== Glucosylceramides in wild-type and ATP13A2 knockout human HAP1 cells treated with rimeporide, with or without spermine ==

ATP13A2 is an endolysosomal transporter that moves polyamines such as spermine out of lysosomes, and its loss is linked to Parkinson's disease and other neurodegenerative disorders with lysosomal defects. Parental and ATP13A2 knockout HAP1 cells, a near-haploid human line, were treated for 20 hours with rimeporide, an inhibitor of the sodium–hydrogen exchanger NHE1, either alone or together with spermine. Glucosylceramides, the lipid substrates of the lysosomal enzyme β-glucocerebrosidase (GCase), were then measured by targeted LC-MS/MS.

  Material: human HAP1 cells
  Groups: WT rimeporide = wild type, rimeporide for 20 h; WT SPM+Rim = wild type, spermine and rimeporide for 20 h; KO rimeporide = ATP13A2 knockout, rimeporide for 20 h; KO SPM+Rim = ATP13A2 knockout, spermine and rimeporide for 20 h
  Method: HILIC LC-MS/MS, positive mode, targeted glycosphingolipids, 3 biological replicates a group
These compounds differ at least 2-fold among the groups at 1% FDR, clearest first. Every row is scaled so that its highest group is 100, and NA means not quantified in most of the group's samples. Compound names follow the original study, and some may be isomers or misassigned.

metabolite,WT rimeporide,WT SPM+Rim,KO rimeporide,KO SPM+Rim
GlcCer 18:1;O2/22:1,95,100,37,53
GlcCer 18:2;O2/20:0,100,75,25,75
GlcCer 18:1;O2/22:0,100,86,34,48
GlcCer 18:2;O2/22:0,92,100,38,54
GlcCer 18:1;O2/24:1,100,88,45,54

Several long-chain glucosylceramides (20 to 24 carbon acyl chains) are lower in knockout cells given rimeporide alone than in wild-type cells, and adding spermine partly raises them in the knockout. The knockout is a single engineered clone compared with its parental line, so clone-specific differences cannot be ruled out.